## Proteome of Arabidopsis thaliana seedlings lacking GUN1, ClpC1 or both (1 to 105 of 422)

Whole Arabidopsis seedlings of wild type (Col-0) were compared with gun1-101 and clpc1 mutants and the gun1 clpc1 double mutant. GUN1 is a chloroplast pentatricopeptide-repeat protein needed for plastid-to-nucleus retrograde signalling. ClpC1 is a chloroplast Hsp100 chaperone that feeds substrates to the Clp protease and assists protein import into plastids. The single mutants and wild type were grown for 11 days in long days, while the slower-growing double mutant was grown for 20 days to reach a similar developmental stage.

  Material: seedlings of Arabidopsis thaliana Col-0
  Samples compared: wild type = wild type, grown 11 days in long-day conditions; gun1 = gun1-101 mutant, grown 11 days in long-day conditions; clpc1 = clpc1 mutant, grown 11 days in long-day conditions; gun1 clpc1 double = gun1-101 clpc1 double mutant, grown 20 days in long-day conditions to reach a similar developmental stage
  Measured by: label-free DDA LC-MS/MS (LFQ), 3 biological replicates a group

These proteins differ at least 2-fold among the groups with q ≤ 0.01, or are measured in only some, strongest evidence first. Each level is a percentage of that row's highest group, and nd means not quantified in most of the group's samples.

  CLPC1 (Chaperone protein ClpC1, chloroplastic) [Q9FI56]: wild type = 100, gun1 = 95, clpc1 = 3, gun1 clpc1 double = 4
  At3g18390 (CRS1 / YhbY (CRM) domain-containing protein) [AT3G18390]: wild type = 5, gun1 = 4, clpc1 = 100, gun1 clpc1 double = 59
  HSP90-1 (Heat shock protein 90-1) [P27323]: wild type = 2, gun1 = 2, clpc1 = 7, gun1 clpc1 double = 100
  CRR7 (Protein CHLORORESPIRATORY REDUCTION 7, chloroplastic) [Q9FL87]: wild type = 100, gun1 = 80, clpc1 = 72, gun1 clpc1 double = 3
  ndhA (NAD(P)H-quinone oxidoreductase subunit 1, chloroplastic) [Q37165]: wild type = 100, gun1 = 88, clpc1 = 64, gun1 clpc1 double = 6
  RH39 (DEAD-box ATP-dependent RNA helicase 39) [Q56X76]: wild type = 4, gun1 = 6, clpc1 = 100, gun1 clpc1 double = 63
  RH50 (DEAD-box ATP-dependent RNA helicase 50) [Q8GUG7]: wild type = 6, gun1 = 2, clpc1 = 100, gun1 clpc1 double = 60
  AT2G39670 (Radical SAM superfamily protein): wild type = 8, gun1 = 12, clpc1 = 100, gun1 clpc1 double = 81
  HSP70-4 (Heat shock 70 kDa protein 4) [Q9LHA8]: wild type = 9, gun1 = 10, clpc1 = 32, gun1 clpc1 double = 100
  AT5G37360.1 (unknown protein): wild type = 100, gun1 = 87, clpc1 = 43, gun1 clpc1 double = 10
  psaC (Photosystem I iron-sulfur center) [P62090]: wild type = 100, gun1 = 93, clpc1 = 63, gun1 clpc1 double = 13
  RH47 (DEAD-box ATP-dependent RNA helicase 47, mitochondrial) [Q8W4E1]: wild type = 7, gun1 = 7, clpc1 = 100, gun1 clpc1 double = 48
  psbA (Photosystem II protein D1) [P83755]: wild type = 97, gun1 = 100, clpc1 = 63, gun1 clpc1 double = 18
  PSBQ2 (Oxygen-evolving enhancer protein 3-2, chloroplastic) [Q41932]: wild type = 92, gun1 = 100, clpc1 = 55, gun1 clpc1 double = 15
  AT4G21445.1 (unknown protein): wild type = 100, gun1 = 68, clpc1 = 51, gun1 clpc1 double = 8
  psaA (Photosystem I P700 chlorophyll a apoprotein A1) [P56766]: wild type = 100, gun1 = 100, clpc1 = 78, gun1 clpc1 double = 17
  PNSL3 (Photosynthetic NDH subunit of lumenal location 3, chloroplastic) [Q9SGH4]: wild type = 100, gun1 = 89, clpc1 = 71, gun1 clpc1 double = 12
  psbB (Photosystem II CP47 reaction center protein) [P56777]: wild type = 100, gun1 = 100, clpc1 = 70, gun1 clpc1 double = 18
  PNSL1 (Photosynthetic NDH subunit of lumenal location 1, chloroplastic) [O80634]: wild type = 100, gun1 = 96, clpc1 = 71, gun1 clpc1 double = 12
  PNSL4 (Photosynthetic NDH subunit of lumenal location 4, chloroplastic) [Q9SCY3]: wild type = 100, gun1 = 96, clpc1 = 65, gun1 clpc1 double = 12
  ndhU (NAD(P)H-quinone oxidoreductase subunit U, chloroplastic) [Q84VQ4]: wild type = 93, gun1 = 100, clpc1 = 83, gun1 clpc1 double = 17
  psaB (Photosystem I P700 chlorophyll a apoprotein A2) [P56767]: wild type = 100, gun1 = 97, clpc1 = 74, gun1 clpc1 double = 17
  psbC (Photosystem II CP43 reaction center protein) [P56778]: wild type = 98, gun1 = 100, clpc1 = 68, gun1 clpc1 double = 19
  ndhK (NAD(P)H-quinone oxidoreductase subunit K, chloroplastic) [P56756]: wild type = 100, gun1 = 81, clpc1 = 59, gun1 clpc1 double = 10
  OBGL (GTP-binding protein OBGC, chloroplastic) [Q8L7L0]: wild type = 10, gun1 = 8, clpc1 = 100, gun1 clpc1 double = 62
  PSAN (Photosystem I reaction center subunit N, chloroplastic) [P49107]: wild type = 97, gun1 = 100, clpc1 = 68, gun1 clpc1 double = 19
  At3g59040 (Pentatricopeptide repeat-containing protein At3g59040) [Q9LYT2]: wild type = 6, gun1 = 22, clpc1 = 100, gun1 clpc1 double = 88
  SVR1 (Putative ribosomal large subunit pseudouridine synthase SVR1, chloroplastic) [Q8L960]: wild type = 6, gun1 = 7, clpc1 = 100, gun1 clpc1 double = 54
  PSAL (Photosystem I reaction center subunit XI, chloroplastic) [Q9SUI4]: wild type = 88, gun1 = 100, clpc1 = 69, gun1 clpc1 double = 19
  psaD1/PSAD2 (Photosystem I reaction center subunit II-1, chloroplastic) [Q9S7H1]: wild type = 100, gun1 = 98, clpc1 = 74, gun1 clpc1 double = 21
  ndhF (NAD(P)H-quinone oxidoreductase subunit 5, chloroplastic) [P56752]: wild type = 100, gun1 = 97, clpc1 = 89, gun1 clpc1 double = 18
  AT4G39040.1 (RNA-binding CRS1 / YhbY (CRM) domain protein): wild type = 19, gun1 = 21, clpc1 = 100, gun1 clpc1 double = 89
  AATP2 (ADP,ATP carrier protein 2, chloroplastic) [P92935]: wild type = 23, gun1 = 19, clpc1 = 100, gun1 clpc1 double = 86
  PSAF (Photosystem I reaction center subunit III, chloroplastic) [Q9SHE8]: wild type = 100, gun1 = 99, clpc1 = 71, gun1 clpc1 double = 18
  At2g20020 (CRS2-associated factor 1, chloroplastic) [Q9SL79]: wild type = 6, gun1 = nd, clpc1 = 47, gun1 clpc1 double = 100
  LHCA3 (Photosystem I chlorophyll a/b-binding protein 3-1, chloroplastic) [Q9SY97]: wild type = 100, gun1 = 99, clpc1 = 72, gun1 clpc1 double = 20
  PNSB4 (Photosynthetic NDH subunit of subcomplex B 4, chloroplastic) [Q8RXS1]: wild type = 100, gun1 = 93, clpc1 = 73, gun1 clpc1 double = 10
  psbD (Photosystem II D2 protein) [P56761]: wild type = 98, gun1 = 100, clpc1 = 72, gun1 clpc1 double = 19
  CLPC2 (Chaperone protein ClpC2, chloroplastic) [Q9SXJ7]: wild type = 22, gun1 = 21, clpc1 = 75, gun1 clpc1 double = 100
  LHCB3 (Chlorophyll a-b binding protein 3, chloroplastic) [Q9S7M0]: wild type = 97, gun1 = 100, clpc1 = 52, gun1 clpc1 double = 20
  RH26 (DEAD-box ATP-dependent RNA helicase 26) [Q9FNM7]: wild type = 17, gun1 = 17, clpc1 = 100, gun1 clpc1 double = 77
  AT3G12080 (GTP-binding family protein): wild type = 21, gun1 = 20, clpc1 = 100, gun1 clpc1 double = 63
  rbcL (Ribulose bisphosphate carboxylase large chain) [O03042]: wild type = 100, gun1 = 91, clpc1 = 72, gun1 clpc1 double = 22
  psbE (Cytochrome b559 subunit alpha) [P56779]: wild type = 93, gun1 = 100, clpc1 = 68, gun1 clpc1 double = 19
  PSB27-1 (Photosystem II repair protein PSB27-H1, chloroplastic) [Q9LR64]: wild type = 83, gun1 = 100, clpc1 = 63, gun1 clpc1 double = 24
  AT2G34430.1 (light-harvesting chlorophyll-protein complex II subunit B1): wild type = 98, gun1 = 100, clpc1 = 33, gun1 clpc1 double = 13
  PSAG (Photosystem I reaction center subunit V, chloroplastic) [Q9S7N7]: wild type = 100, gun1 = 96, clpc1 = 73, gun1 clpc1 double = 24
  matK (Maturase K) [P56784]: wild type = 20, gun1 = 9, clpc1 = 100, gun1 clpc1 double = 11
  At3g09580 (FAD/NAD(P)-binding oxidoreductase family protein) [AT3G09580]: wild type = 100, gun1 = 80, clpc1 = 62, gun1 clpc1 double = 21
  At5g02160 (unknown protein) [AT5G02160]: wild type = 98, gun1 = 100, clpc1 = 57, gun1 clpc1 double = 23
  AT1G52510 (alpha/beta-Hydrolases superfamily protein): wild type = 97, gun1 = 100, clpc1 = 67, gun1 clpc1 double = 22
  ndhS (NAD(P)H-quinone oxidoreductase subunit S, chloroplastic) [Q9T0A4]: wild type = 100, gun1 = 87, clpc1 = 72, gun1 clpc1 double = 24
  petC (Cytochrome b6-f complex iron-sulfur subunit, chloroplastic) [Q9ZR03]: wild type = 83, gun1 = 100, clpc1 = 75, gun1 clpc1 double = 27
  RBCS-1A (Ribulose bisphosphate carboxylase small subunit 1A, chloroplastic) [P10795]: wild type = 100, gun1 = 82, clpc1 = 77, gun1 clpc1 double = 22
  PDE338 (Protein PIGMENT DEFECTIVE 338, chloroplastic) [Q9M9H4]: wild type = 57, gun1 = 100, clpc1 = 40, gun1 clpc1 double = 7
  PSBR (Photosystem II 10 kDa polypeptide, chloroplastic) [P27202]: wild type = 100, gun1 = 90, clpc1 = 74, gun1 clpc1 double = 22
  ALS (Acetolactate synthase, chloroplastic) [P17597]: wild type = 26, gun1 = 28, clpc1 = 100, gun1 clpc1 double = 66
  AT1G15820.1 (light harvesting complex photosystem II subunit 6): wild type = 99, gun1 = 100, clpc1 = 64, gun1 clpc1 double = 25
  OMR1 (Threonine dehydratase biosynthetic, chloroplastic) [Q9ZSS6]: wild type = 9, gun1 = 22, clpc1 = 100, gun1 clpc1 double = 95
  RBCS-2B/RBCS-3B (Ribulose bisphosphate carboxylase small subunit 2B, chloroplastic) [P10797]: wild type = 100, gun1 = 81, clpc1 = 54, gun1 clpc1 double = 20
  DXS (1-deoxy-D-xylulose-5-phosphate synthase, chloroplastic) [Q38854]: wild type = 15, gun1 = 8, clpc1 = 100, gun1 clpc1 double = 81
  APXT (L-ascorbate peroxidase T, chloroplastic) [Q42593]: wild type = 100, gun1 = 91, clpc1 = 57, gun1 clpc1 double = 24
  LHCA2 (Photosystem I chlorophyll a/b-binding protein 2, chloroplastic) [Q9SYW8]: wild type = 100, gun1 = 85, clpc1 = 66, gun1 clpc1 double = 23
  RNC1 (Ribonuclease III domain-containing protein RNC1, chloroplastic) [Q9SZV0]: wild type = 10, gun1 = 17, clpc1 = 100, gun1 clpc1 double = 64
  PSAE1 (Photosystem I reaction center subunit IV A, chloroplastic) [Q9S831]: wild type = 97, gun1 = 100, clpc1 = 78, gun1 clpc1 double = 26
  CPN60B2 (Chaperonin 60 subunit beta 2, chloroplastic) [Q9LJE4]: wild type = 31, gun1 = 27, clpc1 = 67, gun1 clpc1 double = 100
  LHCA4 (Chlorophyll a-b binding protein 4, chloroplastic) [P27521]: wild type = 99, gun1 = 100, clpc1 = 76, gun1 clpc1 double = 28
  STR9 (Rhodanese-like domain-containing protein 9, chloroplastic) [O48529]: wild type = 100, gun1 = 87, clpc1 = 44, gun1 clpc1 double = 26
  At5g46580 (Pentatricopeptide repeat-containing protein At5g46580, chloroplastic) [Q9LS25]: wild type = 35, gun1 = 30, clpc1 = 100, gun1 clpc1 double = 83
  SVR3 (Putative elongation factor TypA-like SVR3, chloroplastic) [F4K410]: wild type = 32, gun1 = 30, clpc1 = 100, gun1 clpc1 double = 89
  STR10 (Rhodanese-like domain-containing protein 10) [Q9SR92]: wild type = 100, gun1 = 92, clpc1 = 49, gun1 clpc1 double = 20
  petB (Cytochrome b6) [P56773]: wild type = 71, gun1 = 100, clpc1 = 70, gun1 clpc1 double = 25
  At2g44230 (Plant protein of unknown function (DUF946)) [AT2G44230]: wild type = 100, gun1 = 99, clpc1 = 91, gun1 clpc1 double = 15
  At4g32260 (ATPase, F0 complex, subunit B/B, bacterial/chloroplast) [AT4G32260]: wild type = 100, gun1 = 97, clpc1 = 90, gun1 clpc1 double = 28
  ATPD (ATP synthase subunit delta, chloroplastic) [Q9SSS9]: wild type = 100, gun1 = 91, clpc1 = 90, gun1 clpc1 double = 29
  ATPC1 (ATP synthase gamma chain 1, chloroplastic) [Q01908]: wild type = 100, gun1 = 94, clpc1 = 90, gun1 clpc1 double = 30
  PSBP1 (Oxygen-evolving enhancer protein 2-1, chloroplastic) [Q42029]: wild type = 96, gun1 = 100, clpc1 = 62, gun1 clpc1 double = 21
  CFBP1 (Fructose-1,6-bisphosphatase 1, chloroplastic) [P25851]: wild type = 100, gun1 = 90, clpc1 = 70, gun1 clpc1 double = 27
  atpF (ATP synthase subunit b, chloroplastic) [P56759]: wild type = 100, gun1 = 93, clpc1 = 98, gun1 clpc1 double = 28
  At2g45180 (Bifunctional inhibitor/lipid-transfer protein/seed storage 2S albumin superfamily protein) [AT2G45180]: wild type = 55, gun1 = 73, clpc1 = 100, gun1 clpc1 double = 20
  LHCB4.2 (Chlorophyll a-b binding protein CP29.2, chloroplastic) [Q9XF88]: wild type = 97, gun1 = 100, clpc1 = 61, gun1 clpc1 double = 23
  RH22 (DEAD-box ATP-dependent RNA helicase 22) [Q944S1]: wild type = 21, gun1 = 10, clpc1 = 100, gun1 clpc1 double = 56
  PSBQ1 (Oxygen-evolving enhancer protein 3-1, chloroplastic) [Q9XFT3]: wild type = 100, gun1 = 93, clpc1 = 64, gun1 clpc1 double = 30
  ndhM (NAD(P)H-quinone oxidoreductase subunit M, chloroplastic) [Q2V2S7]: wild type = 100, gun1 = 92, clpc1 = 90, gun1 clpc1 double = 27
  ISPG (4-hydroxy-3-methylbut-2-en-1-yl diphosphate synthase (ferredoxin), chloroplastic) [F4K0E8]: wild type = 33, gun1 = 34, clpc1 = 100, gun1 clpc1 double = 76
  PLGG1 (Plastidal glycolate/glycerate translocator 1, chloroplastic) [Q9FVQ4]: wild type = 99, gun1 = 100, clpc1 = 94, gun1 clpc1 double = 15
  atpB (ATP synthase subunit beta, chloroplastic) [P19366]: wild type = 100, gun1 = 92, clpc1 = 91, gun1 clpc1 double = 27
  PPL1 (PsbP-like protein 1, chloroplastic) [P82538]: wild type = 100, gun1 = 100, clpc1 = 73, gun1 clpc1 double = 22
  NEET (CDGSH iron-sulfur domain-containing protein NEET) [Q9FLI7]: wild type = 100, gun1 = 99, clpc1 = 65, gun1 clpc1 double = 12
  At5g46420 (16S rRNA processing protein RimM family) [AT5G46420]: wild type = 37, gun1 = 23, clpc1 = 100, gun1 clpc1 double = 64
  ndhI (NAD(P)H-quinone oxidoreductase subunit I, chloroplastic) [P56755]: wild type = 90, gun1 = 100, clpc1 = 79, gun1 clpc1 double = 25
  atpA (ATP synthase subunit alpha, chloroplastic) [P56757]: wild type = 100, gun1 = 96, clpc1 = 90, gun1 clpc1 double = 30
  RFS6 (Probable galactinol--sucrose galactosyltransferase 6) [Q8RX87]: wild type = 27, gun1 = 27, clpc1 = 100, gun1 clpc1 double = 85
  atpI (ATP synthase subunit a, chloroplastic) [P56758]: wild type = 99, gun1 = 95, clpc1 = 100, gun1 clpc1 double = 31
  At3g47070 (LOCATED IN: thylakoid, chloroplast thylakoid membrane, chloroplast, chloroplast envelope) [AT3G47070]: wild type = 83, gun1 = 100, clpc1 = 81, gun1 clpc1 double = 28
  DHS1 (Phospho-2-dehydro-3-deoxyheptonate aldolase 1, chloroplastic) [P29976]: wild type = 27, gun1 = 28, clpc1 = 80, gun1 clpc1 double = 100
  PUMPKIN (Uridylate kinase PUMPKIN, chloroplastic) [Q9LSA9]: wild type = 19, gun1 = 15, clpc1 = 70, gun1 clpc1 double = 100
  AK2 (Aspartokinase 2, chloroplastic) [O23653]: wild type = 21, gun1 = 22, clpc1 = 65, gun1 clpc1 double = 100
  At4g24930 (Thylakoid lumenal 17.9 kDa protein, chloroplastic) [Q9SW33]: wild type = 100, gun1 = 95, clpc1 = 67, gun1 clpc1 double = 23
  AT1G72640 (NAD(P)-binding Rossmann-fold superfamily protein): wild type = 100, gun1 = 95, clpc1 = 58, gun1 clpc1 double = 19
  PRS1 (Ribose-phosphate pyrophosphokinase 1, chloroplastic) [Q42581]: wild type = 21, gun1 = 21, clpc1 = 91, gun1 clpc1 double = 100
  GLT1 (Glutamate synthase 1 [NADH], chloroplastic) [Q9LV03]: wild type = 33, gun1 = 39, clpc1 = 100, gun1 clpc1 double = 78
  RCCR (Red chlorophyll catabolite reductase, chloroplastic) [Q8LDU4]: wild type = 100, gun1 = 98, clpc1 = 65, gun1 clpc1 double = 31
  PSBO2 (Oxygen-evolving enhancer protein 1-2, chloroplastic) [Q9S841]: wild type = 93, gun1 = 100, clpc1 = 67, gun1 clpc1 double = 31
  PSBO1 (Oxygen-evolving enhancer protein 1-1, chloroplastic) [P23321]: wild type = 100, gun1 = 91, clpc1 = 72, gun1 clpc1 double = 29

ClpC1 is barely detected in clpc1 and the double mutant, matching their genotypes. Core photosystem I and II subunits and the chloroplast NDH complex are lowest in the double mutant and somewhat reduced in clpc1, whereas cytosolic HSP90-1 and HSP70-4 peak in the double mutant. Several chloroplast RNA-processing factors, such as the DEAD-box helicases RH39 and RH50 and a CRM-domain protein, peak in clpc1. Because the double mutant was grown for almost twice as long, its differences partly reflect age.